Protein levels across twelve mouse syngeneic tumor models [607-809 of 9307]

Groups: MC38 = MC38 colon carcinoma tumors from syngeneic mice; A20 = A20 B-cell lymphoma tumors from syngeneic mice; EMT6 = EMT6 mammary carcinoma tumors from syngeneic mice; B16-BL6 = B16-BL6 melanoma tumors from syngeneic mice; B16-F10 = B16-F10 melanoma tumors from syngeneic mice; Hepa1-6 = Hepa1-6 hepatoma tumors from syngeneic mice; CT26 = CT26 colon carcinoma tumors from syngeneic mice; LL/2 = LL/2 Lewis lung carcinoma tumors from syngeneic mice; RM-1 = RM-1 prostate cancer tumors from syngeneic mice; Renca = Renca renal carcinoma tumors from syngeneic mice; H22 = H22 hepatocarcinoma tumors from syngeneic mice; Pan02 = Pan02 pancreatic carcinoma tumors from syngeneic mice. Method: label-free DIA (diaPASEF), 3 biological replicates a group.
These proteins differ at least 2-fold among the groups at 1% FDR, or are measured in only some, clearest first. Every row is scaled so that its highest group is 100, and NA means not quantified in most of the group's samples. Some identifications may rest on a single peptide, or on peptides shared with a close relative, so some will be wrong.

Gene	Protein id	MC38	A20	EMT6	B16-BL6	B16-F10	Hepa1-6	CT26	LL/2	RM-1	Renca	H22	Pan02
Abcg2	Q7TMS5	5	17	12	5	34	9	6	10	21	37	100	9
Gzme	P08884	7	5	12	NA	NA	1	100	4	28	NA	3	13
L3hypdh	Q9CXA2	18	5	20	37	37	98	2	100	15	25	50	38
Bcl2l1	Q64373	6	100	9	8	9	36	28	10	11	19	19	6
Anxa2	P07356	55	6	70	19	18	58	100	48	49	52	84	40
Hcls1	P49710	31	100	28	8	3	33	15	36	21	25	39	47
Strbp	Q91WM1	20	100	14	27	28	21	16	25	5	22	13	12
Crocc	Q8CJ40	22	31	13	30	100	10	11	20	14	23	8	15
Tp53	P02340	61	100	12	12	14	18	12	71	46	19	6	14
Steap3	Q8CI59	90	9	44	48	67	5	8	100	5	78	34	31
Pdlim7	Q3TJD7	26	8	97	14	15	95	31	31	98	34	37	100
Tgfbi	P82198	63	30	99	7	8	73	7	39	50	21	100	97
Acot1	O55137	24	34	19	30	20	14	34	9	7	100	6	11
Adgrf5	G5E8Q8	7	7	52	9	12	29	13	19	9	17	100	24
Plpp2	Q9DAX2	41	3	29	100	79	30	33	24	16	51	38	25
Rbms1	Q91W59	100	9	45	17	12	55	57	52	59	22	19	59
Arsb	P50429	38	11	62	100	51	38	51	7	25	92	72	99
Arpin	Q9D0A3	100	4	55	46	25	88	98	50	72	43	52	51
Gpt2	Q8BGT5	69	25	15	14	15	12	36	7	16	100	14	7
Bcl2	P10417	18	7	19	30	85	20	69	100	21	60	5	85
Septin8	Q8CHH9	43	7	66	63	35	68	61	44	70	58	48	100
Stab1	Q8R4Y4	64	3	33	20	14	14	47	100	20	52	21	70
Itga9	B8JK39	12	9	10	78	100	8	11	14	6	8	7	15
Tm7sf3	Q9CRG1	18	6	7	66	100	13	9	22	9	6	8	11
Fmnl3	Q6ZPF4	26	10	85	44	37	35	43	48	81	11	37	100
Crip1	P63254	9	8	29	4	4	34	8	19	7	100	38	20
C2cd2l	Q80X80	12	26	8	56	100	12	9	13	7	13	10	11
Serpind1	P49182	4	10	64	26	11	26	18	5	11	30	100	24
Mbl1	P39039	4	5	61	23	10	25	14	4	20	12	100	23
Mpzl1	Q3TEW6	13	3	9	74	100	9	9	19	18	3	8	12
Fbln5	Q9WVH9	5	3	15	77	100	12	7	6	3	9	7	38
Acot11	Q8VHQ9	7	4	11	40	7	100	6	7	5	55	17	40
C1qtnf5	Q8K479	10	9	20	74	42	100	11	4	7	11	29	56
Aig1	Q9D8B1	10	19	34	5	43	41	100	44	59	5	4	55
Mboat2	Q8R3I2	37	NA	NA	69	100	5	NA	1	3	NA	NA	9
Pltp	P55065	11	9	100	15	12	10	7	11	5	86	51	25
Arhgap22	Q8BL80	90	NA	92	14	NA	29	99	65	58	37	6	100
Plg	P20918	5	10	67	39	39	26	17	4	16	14	100	19
Fbln2	P37889	3	2	100	3	3	15	13	2	7	13	31	48
Poglut3	G5E897	57	5	54	39	40	31	69	36	58	100	23	88
Clic1	Q9Z1Q5	30	38	90	15	10	83	77	64	100	72	82	68
Slc12a6	Q924N4	13	100	25	7	14	10	17	13	28	26	14	30
Ass1	P16460	8	14	100	18	4	88	7	16	6	9	47	34
Ddah2	Q99LD8	33	26	85	8	22	53	29	17	100	11	34	53
Diaph1	O08808	39	35	60	17	10	65	67	25	29	72	100	45
Tns3	Q5SSZ5	31	9	74	49	16	50	71	18	28	20	24	100
Itga4	Q00651	11	9	7	100	63	4	8	9	4	7	8	11
Tmem254	P0DN89	61	42	33	88	67	80	22	100	65	62	6	95
Cd37	Q61470	2	100	3	NA	2	2	1	2	<1	3	2	2
Cyfip2	Q5SQX6	6	100	11	27	21	5	6	5	3	4	10	9
Cd177	Q8R2S8	2	2	100	1	2	4	24	11	7	22	69	12
Galc	P54818	29	10	20	63	100	7	11	26	26	56	12	34
Gk	Q64516	74	25	29	100	64	6	34	50	14	17	8	29
Peak1	Q69Z38	21	10	54	20	14	28	100	50	77	23	28	39
Vav1	P27870	63	100	50	9	8	32	29	39	16	36	40	83
Tmem132a	Q922P8	100	NA	46	58	32	14	3	3	48	26	8	98
Phldb1	Q6PDH0	97	8	67	50	54	60	74	46	100	20	49	67
Smim1	P0C8K7	3	2	2	14	11	2	1	7	2	100	7	6
Pald1	P70261	71	10	43	37	24	78	37	34	32	100	28	75
Cyth2	P63034	31	8	37	27	37	100	41	26	41	34	36	40
Vsig10	D3YX43	62	4	41	67	54	46	84	50	40	100	40	36
Ap3s2	Q8BSZ2	37	30	21	100	97	47	9	10	12	11	13	11
Capn1	O35350	70	27	100	9	11	84	79	90	60	100	86	95
Rin1	Q921Q7	49	3	61	2	2	74	100	27	63	29	31	50
Prune2	Q52KR3	100	7	85	23	12	33	69	36	76	26	19	38
Scamp1	Q8K021	35	6	41	70	100	52	42	16	33	35	28	47
Gzmc	P08882	13	5	24	NA	1	3	100	19	92	1	20	70
Ly6c1	P0CW02	7	6	12	2	2	18	9	28	6	5	100	6
Prdx5	P99029	47	46	72	14	10	48	65	53	47	51	75	100
Ppfibp1	Q8C8U0	92	10	100	79	58	97	61	92	73	56	48	63
Lyz2	P08905	19	33	100	5	4	13	27	38	12	49	82	41
Dpysl3	Q62188	7	5	12	4	7	15	100	41	40	6	18	96
Ceacam1	P31809	3	4	27	7	11	100	31	6	4	8	21	6
Dnmt3a	O88508	18	46	14	71	100	22	7	47	57	10	15	25
Arhgef6	Q8K4I3	27	100	25	6	7	18	14	21	10	17	22	32
Ndufaf2	Q59J78	100	19	10	54	53	18	31	38	17	16	12	18
Rangrf	Q9JIB0	66	76	35	21	8	15	5	40	27	13	100	16
Cd34	Q64314	16	4	5	5	7	4	100	7	5	3	5	6
Ada	P03958	46	70	66	8	7	23	29	57	21	25	100	36
Unc13d	B2RUP2	10	7	27	18	9	100	9	14	6	14	18	28
Sema7a	Q9QUR8	17	36	26	11	12	100	31	36	20	8	16	64
Snx9	Q91VH2	62	13	79	16	15	66	98	100	72	75	62	48
Wdr90	Q6ZPG2	21	20	15	33	100	8	23	34	27	27	6	19
Sestd1	Q80UK0	51	8	75	24	19	71	91	53	74	100	44	56
Tagln	P37804	4	7	12	4	3	29	2	4	2	18	20	100
Nras	P08556	11	8	15	8	9	9	14	9	100	7	6	9
Tuba4a	P68368	48	47	69	13	39	68	9	27	23	100	16	55
Cystm1	Q8K353	26	10	7	100	91	18	19	11	9	81	37	17
Cav1	P49817	37	8	50	7	11	8	100	46	15	21	6	24
Creg1	O88668	15	27	19	61	53	15	17	18	6	100	14	20
Ifi44	Q8BV66	2	46	97	1	NA	2	91	2	10	17	100	5
Hspb3	Q9QZ57	36	4	44	19	14	29	51	46	14	90	14	100
Timp2	P25785	94	5	69	48	36	55	39	38	50	68	100	95
Rbm38	Q62176	29	100	7	14	12	9	12	24	29	17	29	11
Bmp1	P98063	10	6	35	13	9	21	7	24	40	28	100	42
Wdfy4	E9Q2M9	21	100	16	4	4	15	10	18	7	15	13	36
Naalad2	Q9CZR2	9	7	11	100	75	35	7	67	5	12	22	26
H1-1	P43275	100	27	34	5	4	19	8	31	7	12	21	39
Ifi205a	Q8CGE8	26	10	15	5	4	30	13	42	100	11	23	91
Serpina3g	Q5I2A0	2	100	20	NA	NA	4	31	2	NA	5	25	1
Tdp2	Q9JJX7	11	49	12	11	13	19	15	15	14	12	100	6
Azgp1	Q64726	6	8	42	35	17	29	19	4	11	30	100	24
Serpina3f	Q80X76	3	70	56	16	6	16	34	4	62	24	100	24
Shtn1	Q8K2Q9	24	24	36	7	11	96	13	20	9	100	26	28
Pea15	Q62048	23	11	33	14	7	65	22	35	25	100	21	73
Nptxr	Q99J85	11	NA	2	3	2	NA	8	100	11	NA	<1	2
Tmc8	Q7TN58	3	57	6	51	100	12	NA	7	4	NA	4	4
Tgoln1	Q62313	15	16	13	59	100	21	16	15	7	19	20	10
Pfkp	Q9WUA3	16	37	24	30	22	19	8	19	23	48	100	17
Ighg1	P01868	9	2	23	12	6	22	9	13	8	8	100	32
Loxl4	Q924C6	7	4	65	19	6	100	43	16	98	40	40	41
Myo1d	Q5SYD0	9	6	53	10	9	100	11	13	48	39	15	40
Zmynd11	Q8R5C8	48	7	59	53	97	76	61	100	71	29	83	76
Nudt14	Q9D142	15	22	28	30	17	27	14	6	17	100	10	47
Slc6a9	P28571	55	55	59	31	27	5	52	22	19	100	12	19
Sub1	P11031	17	6	20	18	14	18	13	11	15	18	100	12
Psmb8	P28063	68	100	99	11	5	100	58	58	72	78	49	58
Nt5c3b	Q3UFY7	51	66	49	87	59	91	55	82	100	8	11	63
Tln2	Q71LX4	14	14	28	35	27	11	31	27	7	61	12	100
Scd2	P13011	20	9	36	96	100	15	17	20	18	24	6	21
Vmn1r50	Q9EP51	1	NA	57	31	4	1	NA	1	2	100	59	NA
Chil3	O35744	10	3	87	2	3	31	25	36	34	52	100	93
Plxna1	P70206	21	10	26	81	100	15	22	25	16	14	27	20
Sfxn1	Q99JR1	23	100	57	50	93	6	51	74	46	40	35	47
Asap2	Q7SIG6	14	7	35	19	21	61	32	100	59	13	56	39
Pacsin3	Q99JB8	40	5	66	36	28	100	41	21	36	76	17	43
Cdk2	P97377	18	42	18	100	92	25	19	22	22	20	23	11
Col8a1	Q00780	100	NA	46	6	5	50	54	6	1	5	7	90
Mgat4a	Q812G0	19	4	10	51	100	6	10	18	12	8	6	14
Hdgfl3	Q9JMG7	100	3	7	NA	<1	3	<1	32	51	2	5	14
Atp7a	Q64430	17	14	23	98	100	12	21	17	10	16	21	16
Fam120c	Q8C3F2	15	16	27	38	50	19	100	58	23	8	38	68
Fbxo2	Q80UW2	23	3	15	100	3	NA	3	NA	12	3	9	10
Spp1	P10923	22	5	80	8	2	4	100	42	30	26	12	19
Ptbp2	Q91Z31	16	23	43	15	26	10	69	42	100	28	15	59
Cfl2	P45591	65	6	25	57	42	17	17	33	36	24	15	100
Adck1	Q9D0L4	40	47	28	55	100	12	35	15	23	23	6	48
Stk39	Q9Z1W9	35	9	23	100	98	22	10	56	56	8	15	43
Gstm1	P10649	12	7	100	46	11	32	21	19	21	64	10	17
Akr1b8	P45377	43	8	75	77	34	71	56	62	100	93	53	95
Mndal	D0QMC3	26	17	58	8	6	22	100	30	72	31	41	43
Baiap2	Q8BKX1	33	8	92	49	17	35	66	98	91	48	100	59
Elane	Q3UP87	9	10	100	3	5	24	24	24	24	24	79	63
Iqsec1	Q8R0S2	30	11	39	93	100	41	46	35	28	26	33	38
P3h4	Q8K2B0	76	4	100	4	4	13	45	20	31	5	12	46
Steap1	Q9CWR7	47	NA	100	13	15	6	74	42	25	20	20	24
Habp2	Q8K0D2	3	7	44	21	22	100	11	2	16	9	64	11
Tdp1	Q8BJ37	57	100	30	44	35	30	30	50	30	23	6	43
Echdc3	Q9D7J9	8	3	11	24	44	25	100	53	30	65	22	13
Chpt1	Q8C025	12	6	15	59	29	5	16	4	7	100	8	23
Ripk3	Q9QZL0	18	100	25	7	7	32	20	23	39	23	93	29
Skt	A2AQ25	7	16	10	32	98	100	58	8	39	31	7	41
Fosl1	P48755	33	1	19	3	3	7	32	40	100	5	10	11
Mmp14	P53690	36	7	54	52	49	39	21	40	80	13	31	100
Prorsd1	Q9D820	36	100	24	39	33	49	5	30	40	49	45	38
Fmnl1	Q9JL26	40	31	76	7	8	22	39	30	20	65	48	100
Ctsh	P49935	30	43	17	5	7	100	5	26	9	10	22	47
Rpl22l1	Q9D7S7	8	21	94	22	46	42	100	8	40	85	9	42
Lss	Q8BLN5	30	41	28	63	100	14	32	39	23	30	9	10
Rab3a	P63011	18	13	9	100	73	6	20	7	8	15	14	8
Timp1	P12032	29	5	47	13	8	14	100	9	63	15	94	32
Slc3a2	P10852	26	28	23	20	31	7	31	14	12	36	100	9
Cyp51a1	Q8K0C4	27	18	25	66	100	10	26	26	9	9	7	14
H2-K1	P01901	100	6	12	6	13	13	6	60	90	6	5	39
Ctss	O70370	75	76	46	6	7	70	19	58	14	30	68	100
Kif21a	Q9QXL2	13	21	26	55	53	100	37	10	98	47	67	17
Emilin1	Q99K41	19	12	100	76	87	19	10	97	46	8	22	51
Lpp	Q8BFW7	35	10	61	23	22	82	36	35	100	32	31	100
Cyba	Q61462	59	100	70	4	8	19	41	50	17	37	50	46
Sirt5	Q8K2C6	15	26	35	64	74	100	65	71	53	8	50	63
Fuca1	Q99LJ1	20	22	14	100	95	20	8	23	11	32	12	35
Capg	P24452	28	10	95	18	10	75	67	73	76	77	96	100
Tbcel	Q8C5W3	45	79	17	47	45	100	64	50	99	11	20	55
Tubb2b	Q9CWF2	4	24	100	7	11	88	4	17	32	64	28	88
Ociad2	Q9D8W7	NA	2	43	NA	NA	NA	2	25	100	<1	1	2
Plxnd1	Q3UH93	26	13	17	90	100	13	20	18	29	36	10	19
Sipa1l3	G3X9J0	71	8	58	47	100	73	95	55	70	38	61	37
Nefh	P19246	3	10	4	49	100	1	NA	4	2	NA	3	7
Sqor	Q9R112	43	16	38	7	8	72	100	39	43	52	28	60
Gbp3	Q61107	54	30	100	5	3	55	64	36	30	18	33	90
Adss1	P28650	11	6	38	11	5	17	10	20	14	43	31	100
Lpcat1	Q3TFD2	55	78	82	46	63	7	57	100	46	21	42	40
Sp110	Q8BVK9	22	100	33	5	4	10	33	24	16	22	15	42
Dhrs4	Q99LB2	25	32	29	65	100	33	79	10	20	81	8	44
Dhrs3	O88876	22	12	44	13	9	22	94	54	12	6	13	100
Arsa	P50428	33	6	33	83	50	18	33	70	47	100	40	56
Med12	A2AGH6	69	84	70	76	75	84	100	98	9	63	45	92
H1-0	P10922	15	5	30	95	58	39	39	33	84	56	11	100
Kalrn	A2CG49	100	7	61	34	40	77	51	31	36	50	26	64
Psph	Q99LS3	81	76	34	28	18	8	54	11	21	100	37	14
Add3	Q9QYB5	17	15	100	41	30	80	50	10	8	65	35	44
Mpg	Q04841	31	26	9	44	35	60	6	88	72	10	100	77
St3gal2	Q11204	42	7	73	20	31	19	29	36	100	89	21	50
Ctse	P70269	4	100	30	8	17	16	13	4	2	12	33	4
Pon3	Q62087	19	7	100	33	39	25	38	42	21	65	31	47
Btk	P35991	28	100	27	7	7	17	17	21	9	22	22	28
Lpxn	Q99N69	43	100	32	5	6	17	21	25	18	15	24	47
Nt5e	Q61503	11	6	100	6	7	25	38	20	24	15	49	33
Cbr1	P48758	33	50	17	22	26	100	8	47	8	11	17	88
Phldb2	Q8K1N2	22	9	55	18	21	46	16	19	28	52	30	100
Isoc2a	P85094	18	70	30	90	100	52	9	36	33	86	31	52
Ncs1	Q8BNY6	53	NA	98	6	5	21	100	24	37	12	6	61
B4galt5	Q9JMK0	37	10	45	28	59	17	21	23	77	100	52	5